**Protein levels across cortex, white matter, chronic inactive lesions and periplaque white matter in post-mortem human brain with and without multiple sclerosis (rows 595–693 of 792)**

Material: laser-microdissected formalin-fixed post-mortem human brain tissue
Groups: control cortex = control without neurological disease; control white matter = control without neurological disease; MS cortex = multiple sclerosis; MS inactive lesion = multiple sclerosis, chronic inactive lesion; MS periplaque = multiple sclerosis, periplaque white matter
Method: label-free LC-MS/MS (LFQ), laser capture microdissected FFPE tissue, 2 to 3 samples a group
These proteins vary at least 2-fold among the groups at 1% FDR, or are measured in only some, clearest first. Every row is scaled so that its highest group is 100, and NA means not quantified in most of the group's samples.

PLCB1, 1-phosphatidylinositol 4,5-bisphosphate phosphodiesterase beta-1 [Q9NQ66]; control cortex = 100, control white matter = 49, MS cortex = 98, MS inactive lesion = 26, MS periplaque = 35
NDUFB4, NADH dehydrogenase [ubiquinone] 1 beta subcomplex subunit 4 [O95168]; control cortex = 100, control white matter = 43, MS cortex = 85, MS inactive lesion = 25, MS periplaque = 40
PACS1, Phosphofurin acidic cluster sorting protein 1 [Q6VY07]; control cortex = 100, control white matter = 55, MS cortex = 92, MS inactive lesion = 30, MS periplaque = 30
DPYSL5, Dihydropyrimidinase-related protein 5 [Q9BPU6]; control cortex = 43, control white matter = 100, MS cortex = 41, MS inactive lesion = 34, MS periplaque = 80
CALCOCO1, Calcium-binding and coiled-coil domain-containing protein 1 [Q9P1Z2]; control cortex = 83, control white matter = 41, MS cortex = 100, MS inactive lesion = 31, MS periplaque = 39
PLXNB2, Plexin-B2 [O15031]; control cortex = 31, control white matter = 93, MS cortex = 27, MS inactive lesion = 100, MS periplaque = 64
CARMIL2, Capping protein, Arp2/3 and myosin-I linker protein 2 [Q6F5E8]; control cortex = 100, control white matter = 54, MS cortex = 81, MS inactive lesion = 32, MS periplaque = 33
SH3GL3, Endophilin-A3 [Q99963]; control cortex = 67, control white matter = 37, MS cortex = 100, MS inactive lesion = NA, MS periplaque = 27
NFS1, Cysteine desulfurase [Q9Y697]; control cortex = 100, control white matter = 35, MS cortex = 98, MS inactive lesion = 50, MS periplaque = 37
MT-ND4, NADH-ubiquinone oxidoreductase chain 4 [P03905]; control cortex = 100, control white matter = 31, MS cortex = 85, MS inactive lesion = 34, MS periplaque = 29
SEPTIN8, Septin-8 [Q92599]; control cortex = 43, control white matter = 96, MS cortex = 45, MS inactive lesion = 42, MS periplaque = 100
PLSCR3, Phospholipid scramblase 3 [Q9NRY6]; control cortex = 24, control white matter = 100, MS cortex = 24, MS inactive lesion = 73, MS periplaque = 77
MVD, Diphosphomevalonate decarboxylase [P53602]; control cortex = 33, control white matter = 97, MS cortex = 40, MS inactive lesion = 93, MS periplaque = 100
SH3BGRL, Adapter SH3BGRL [O75368]; control cortex = 33, control white matter = 67, MS cortex = 33, MS inactive lesion = 100, MS periplaque = 65
ATP5F1B, ATP synthase F(1) complex subunit beta, mitochondrial [P06576]; control cortex = 100, control white matter = 40, MS cortex = 87, MS inactive lesion = 35, MS periplaque = 38
PSPC1, Paraspeckle component 1 [Q8WXF1]; control cortex = 83, control white matter = 43, MS cortex = 100, MS inactive lesion = 25, MS periplaque = 45
EPN2, Epsin-2 [O95208]; control cortex = 26, control white matter = 100, MS cortex = 40, MS inactive lesion = NA, MS periplaque = 62
PGD, 6-phosphogluconate dehydrogenase, decarboxylating [P52209]; control cortex = 39, control white matter = 73, MS cortex = 37, MS inactive lesion = 100, MS periplaque = 73
ACADVL, Very long-chain specific acyl-CoA dehydrogenase, mitochondrial [P49748]; control cortex = 33, control white matter = 54, MS cortex = 32, MS inactive lesion = 100, MS periplaque = 64
SLC27A1, Long-chain fatty acid transport protein 1 [Q6PCB7]; control cortex = 30, control white matter = 70, MS cortex = 29, MS inactive lesion = 57, MS periplaque = 100
RALA, Ras-related protein Ral-A [P11233]; control cortex = 44, control white matter = 100, MS cortex = 42, MS inactive lesion = 28, MS periplaque = 66
DCLK2, Serine/threonine-protein kinase DCLK2 [Q8N568]; control cortex = 59, control white matter = 24, MS cortex = 66, MS inactive lesion = 100, MS periplaque = 41
PDHB, Pyruvate dehydrogenase E1 component subunit beta, mitochondrial [P11177]; control cortex = 100, control white matter = 43, MS cortex = 96, MS inactive lesion = 34, MS periplaque = 42
ECI1, Enoyl-CoA delta isomerase 1, mitochondrial [P42126]; control cortex = 34, control white matter = 53, MS cortex = 31, MS inactive lesion = 100, MS periplaque = 55
DLG3, Disks large homolog 3 [Q92796]; control cortex = 98, control white matter = 32, MS cortex = 100, MS inactive lesion = NA, MS periplaque = 41
FXYD6, FXYD domain-containing ion transport regulator 6 [Q9H0Q3]; control cortex = 100, control white matter = NA, MS cortex = 97, MS inactive lesion = NA, MS periplaque = 27
IBA57, Iron-sulfur cluster assembly factor IBA57, mitochondrial [Q5T440]; control cortex = 100, control white matter = 28, MS cortex = 88, MS inactive lesion = NA, MS periplaque = 33
NBEA, Neurobeachin [Q8NFP9]; control cortex = 100, control white matter = 54, MS cortex = 98, MS inactive lesion = 33, MS periplaque = 28
COX6C, Cytochrome c oxidase subunit 6C [P09669]; control cortex = 96, control white matter = 40, MS cortex = 100, MS inactive lesion = 26, MS periplaque = 36
RAB6A, Ras-related protein Rab-6A [P20340]; control cortex = 41, control white matter = 96, MS cortex = 40, MS inactive lesion = 100, MS periplaque = 79
PFN1, Profilin-1 [P07737]; control cortex = 40, control white matter = 89, MS cortex = 45, MS inactive lesion = 100, MS periplaque = 92
ALDH3A2, Aldehyde dehydrogenase family 3 member A2 [P51648]; control cortex = 27, control white matter = 41, MS cortex = 29, MS inactive lesion = 100, MS periplaque = 56
L2HGDH, L-2-hydroxyglutarate dehydrogenase, mitochondrial [Q9H9P8]; control cortex = 100, control white matter = 30, MS cortex = 72, MS inactive lesion = NA, MS periplaque = 34
ACOT9, Acyl-coenzyme A thioesterase 9, mitochondrial [Q9Y305]; control cortex = 99, control white matter = 35, MS cortex = 100, MS inactive lesion = 53, MS periplaque = 40
GDI2, Rab GDP dissociation inhibitor beta [P50395]; control cortex = 39, control white matter = 100, MS cortex = 42, MS inactive lesion = 68, MS periplaque = 90
FBXO2, F-box only protein 2 [Q9UK22]; control cortex = 33, control white matter = 43, MS cortex = 36, MS inactive lesion = 100, MS periplaque = 63
LYPLAL1, Lysophospholipase-like protein 1 [Q5VWZ2]; control cortex = 28, control white matter = 74, MS cortex = 36, MS inactive lesion = 100, MS periplaque = 78
UBA6, Ubiquitin-like modifier-activating enzyme 6 [A0AVT1]; control cortex = 43, control white matter = 69, MS cortex = 33, MS inactive lesion = 97, MS periplaque = 100
CTNNA2, Catenin alpha-2 [P26232]; control cortex = 50, control white matter = 33, MS cortex = 53, MS inactive lesion = 100, MS periplaque = 46
NEFL, Neurofilament light polypeptide [P07196]; control cortex = 26, control white matter = 89, MS cortex = 27, MS inactive lesion = 88, MS periplaque = 100
ATP6V1H, V-type proton ATPase subunit H [Q9UI12]; control cortex = 100, control white matter = 49, MS cortex = 86, MS inactive lesion = 29, MS periplaque = 36
SCRN1, Secernin-1 [Q12765]; control cortex = 40, control white matter = 62, MS cortex = 41, MS inactive lesion = 100, MS periplaque = 62
LTA4H, Leukotriene A-4 hydrolase [P09960]; control cortex = 41, control white matter = 60, MS cortex = 37, MS inactive lesion = 100, MS periplaque = 63
FTL, Ferritin light chain [P02792]; control cortex = 32, control white matter = 49, MS cortex = 38, MS inactive lesion = 78, MS periplaque = 100
TPM4, Tropomyosin alpha-4 chain [P67936]; control cortex = 40, control white matter = 44, MS cortex = 42, MS inactive lesion = 100, MS periplaque = 64
MAP6, Microtubule-associated protein 6 [Q96JE9]; control cortex = 100, control white matter = 58, MS cortex = 100, MS inactive lesion = 31, MS periplaque = 41
NDUFA8, NADH dehydrogenase [ubiquinone] 1 alpha subcomplex subunit 8 [P51970]; control cortex = 100, control white matter = 45, MS cortex = 96, MS inactive lesion = 27, MS periplaque = 43
MGST3, Glutathione S-transferase 3, mitochondrial [O14880]; control cortex = 100, control white matter = 32, MS cortex = 78, MS inactive lesion = 35, MS periplaque = 41
NDUFB5, NADH dehydrogenase [ubiquinone] 1 beta subcomplex subunit 5, mitochondrial [O43674]; control cortex = 100, control white matter = 36, MS cortex = 91, MS inactive lesion = 36, MS periplaque = 30
ATP2B4, Plasma membrane calcium-transporting ATPase 4 [P23634]; control cortex = 100, control white matter = 38, MS cortex = 94, MS inactive lesion = 39, MS periplaque = 34
SCO1, Protein SCO1 homolog, mitochondrial [O75880]; control cortex = 80, control white matter = 33, MS cortex = 100, MS inactive lesion = 33, MS periplaque = 40
PHYHIPL, Phytanoyl-CoA hydroxylase-interacting protein-like [Q96FC7]; control cortex = 35, control white matter = 41, MS cortex = 48, MS inactive lesion = 100, MS periplaque = 48
UQCRB, Cytochrome b-c1 complex subunit 7 [P14927]; control cortex = 100, control white matter = 46, MS cortex = 94, MS inactive lesion = 36, MS periplaque = 44
KYAT1, Kynurenine--oxoglutarate transaminase 1 [Q16773]; control cortex = 38, control white matter = 73, MS cortex = 38, MS inactive lesion = 100, MS periplaque = 83
TOMM70, Mitochondrial import receptor subunit TOM70 [O94826]; control cortex = 92, control white matter = 41, MS cortex = 100, MS inactive lesion = 42, MS periplaque = 34
AFG3L2, Mitochondrial inner membrane m-AAA protease component AFG3L2 [Q9Y4W6]; control cortex = 100, control white matter = 37, MS cortex = 94, MS inactive lesion = 36, MS periplaque = 41
PEF1, Peflin [Q9UBV8]; control cortex = 36, control white matter = 81, MS cortex = 31, MS inactive lesion = 100, MS periplaque = 72
MTMR1, Phosphatidylinositol-3-phosphate phosphatase MTMR1 [Q13613]; control cortex = 79, control white matter = 45, MS cortex = 100, MS inactive lesion = NA, MS periplaque = 27
DNAJB4, DnaJ homolog subfamily B member 4 [Q9UDY4]; control cortex = 100, control white matter = 28, MS cortex = 82, MS inactive lesion = 32, MS periplaque = 40
COX4I1, Cytochrome c oxidase subunit 4 isoform 1, mitochondrial [P13073]; control cortex = 97, control white matter = 40, MS cortex = 100, MS inactive lesion = 37, MS periplaque = 39
WDR37, WD repeat-containing protein 37 [Q9Y2I8]; control cortex = 87, control white matter = 53, MS cortex = 100, MS inactive lesion = 37, MS periplaque = 33
DLG1, Disks large homolog 1 [Q12959]; control cortex = 62, control white matter = 100, MS cortex = 82, MS inactive lesion = 34, MS periplaque = 94
MPC2, Mitochondrial pyruvate carrier 2 [O95563]; control cortex = 100, control white matter = 41, MS cortex = 98, MS inactive lesion = 36, MS periplaque = 35
NDUFA6, NADH dehydrogenase [ubiquinone] 1 alpha subcomplex subunit 6 [P56556]; control cortex = 100, control white matter = 45, MS cortex = 90, MS inactive lesion = 28, MS periplaque = 36
SFXN1, Sideroflexin-1 [Q9H9B4]; control cortex = 100, control white matter = 40, MS cortex = 79, MS inactive lesion = 29, MS periplaque = 35
PCYOX1L, Prenylcysteine oxidase 1-like [Q8NBM8]; control cortex = 100, control white matter = 46, MS cortex = 82, MS inactive lesion = NA, MS periplaque = 30
UQCRFS1/UQCRFS1P1, Cytochrome b-c1 complex subunit Rieske, mitochondrial [P47985]; control cortex = 100, control white matter = 48, MS cortex = 78, MS inactive lesion = 46, MS periplaque = 37
PGAM5, Serine/threonine-protein phosphatase PGAM5, mitochondrial [Q96HS1]; control cortex = 91, control white matter = 40, MS cortex = 100, MS inactive lesion = 34, MS periplaque = 38
SLC25A3, Solute carrier family 25 member 3 [Q00325]; control cortex = 100, control white matter = 44, MS cortex = 86, MS inactive lesion = 52, MS periplaque = 39
UFC1, Ubiquitin-fold modifier-conjugating enzyme 1 [Q9Y3C8]; control cortex = 30, control white matter = 43, MS cortex = 30, MS inactive lesion = 100, MS periplaque = 46
OPLAH, 5-oxoprolinase [O14841]; control cortex = 28, control white matter = 40, MS cortex = 30, MS inactive lesion = 100, MS periplaque = 63
AIDA, Axin interactor, dorsalization-associated protein [Q96BJ3]; control cortex = 34, control white matter = 41, MS cortex = 36, MS inactive lesion = 100, MS periplaque = 44
HADHA, Trifunctional enzyme subunit alpha, mitochondrial [P40939]; control cortex = 38, control white matter = 85, MS cortex = 40, MS inactive lesion = 93, MS periplaque = 100
INPP4A, Inositol polyphosphate-4-phosphatase type I A [Q96PE3]; control cortex = 89, control white matter = 42, MS cortex = 100, MS inactive lesion = 32, MS periplaque = 57
TRAP1, Heat shock protein 75 kDa, mitochondrial [Q12931]; control cortex = 100, control white matter = 51, MS cortex = 87, MS inactive lesion = 38, MS periplaque = 46
VARS1, Valine--tRNA ligase [P26640]; control cortex = 98, control white matter = 46, MS cortex = 100, MS inactive lesion = 32, MS periplaque = 68
HP1BP3, Heterochromatin protein 1-binding protein 3 [Q5SSJ5]; control cortex = 32, control white matter = 78, MS cortex = 35, MS inactive lesion = 71, MS periplaque = 100
PAK1, Serine/threonine-protein kinase PAK 1 [Q13153]; control cortex = 85, control white matter = 91, MS cortex = 100, MS inactive lesion = 34, MS periplaque = 54
MT-CO2, Cytochrome c oxidase subunit 2 [P00403]; control cortex = 94, control white matter = 42, MS cortex = 100, MS inactive lesion = 42, MS periplaque = 31
ABI2, Abl interactor 2 [Q9NYB9]; control cortex = 100, control white matter = 43, MS cortex = 89, MS inactive lesion = 46, MS periplaque = 38
COX5B, Cytochrome c oxidase subunit 5B, mitochondrial [P10606]; control cortex = 95, control white matter = 42, MS cortex = 100, MS inactive lesion = 30, MS periplaque = 40
GOT1, Aspartate aminotransferase, cytoplasmic [P17174]; control cortex = 100, control white matter = 93, MS cortex = 88, MS inactive lesion = 38, MS periplaque = 78
COX5A, Cytochrome c oxidase subunit 5A, mitochondrial [P20674]; control cortex = 100, control white matter = 37, MS cortex = 97, MS inactive lesion = 33, MS periplaque = 37
LSAMP, Limbic system-associated membrane protein [Q13449]; control cortex = 100, control white matter = 54, MS cortex = 67, MS inactive lesion = 47, MS periplaque = 32
RUVBL2, RuvB-like 2 [Q9Y230]; control cortex = 36, control white matter = 51, MS cortex = 45, MS inactive lesion = 100, MS periplaque = 64
TBCB, Tubulin-folding cofactor B [Q99426]; control cortex = 38, control white matter = 70, MS cortex = 47, MS inactive lesion = 84, MS periplaque = 100
AKR1B1, Aldo-keto reductase family 1 member B1 [P15121]; control cortex = 38, control white matter = 60, MS cortex = 40, MS inactive lesion = 100, MS periplaque = 56
WDR1, WD repeat-containing protein 1 [O75083]; control cortex = 34, control white matter = 52, MS cortex = 34, MS inactive lesion = 100, MS periplaque = 49
LIN7C, Protein lin-7 homolog C [Q9NUP9]; control cortex = 40, control white matter = 100, MS cortex = 37, MS inactive lesion = 86, MS periplaque = 68
MOB2, MOB kinase activator 2 [Q70IA6]; control cortex = 33, control white matter = 65, MS cortex = 38, MS inactive lesion = 100, MS periplaque = 64
ATP5F1A, ATP synthase F(1) complex subunit alpha, mitochondrial [P25705]; control cortex = 100, control white matter = 42, MS cortex = 88, MS inactive lesion = 40, MS periplaque = 42
PRKCA, Protein kinase C alpha type [P17252]; control cortex = 33, control white matter = 52, MS cortex = 32, MS inactive lesion = 100, MS periplaque = 51
SDHA, Succinate dehydrogenase [ubiquinone] flavoprotein subunit, mitochondrial [P31040]; control cortex = 100, control white matter = 56, MS cortex = 98, MS inactive lesion = 34, MS periplaque = 45
NUDT16, U8 snoRNA-decapping enzyme [Q96DE0]; control cortex = 40, control white matter = 58, MS cortex = 38, MS inactive lesion = 100, MS periplaque = 64
DNPEP, Aspartyl aminopeptidase [Q9ULA0]; control cortex = 39, control white matter = 79, MS cortex = 37, MS inactive lesion = 100, MS periplaque = 80
GMPPB, Mannose-1-phosphate guanylyltransferase catalytic subunit beta [Q9Y5P6]; control cortex = 36, control white matter = 48, MS cortex = 43, MS inactive lesion = 100, MS periplaque = 62
FDXR, NADPH:adrenodoxin oxidoreductase, mitochondrial [P22570]; control cortex = 46, control white matter = 53, MS cortex = 35, MS inactive lesion = 100, MS periplaque = 49
GATM, Glycine amidinotransferase, mitochondrial [P50440]; control cortex = 31, control white matter = 50, MS cortex = 30, MS inactive lesion = 100, MS periplaque = 83
SNRPD1, Small nuclear ribonucleoprotein Sm D1 [P62314]; control cortex = 91, control white matter = 59, MS cortex = 100, MS inactive lesion = 34, MS periplaque = 70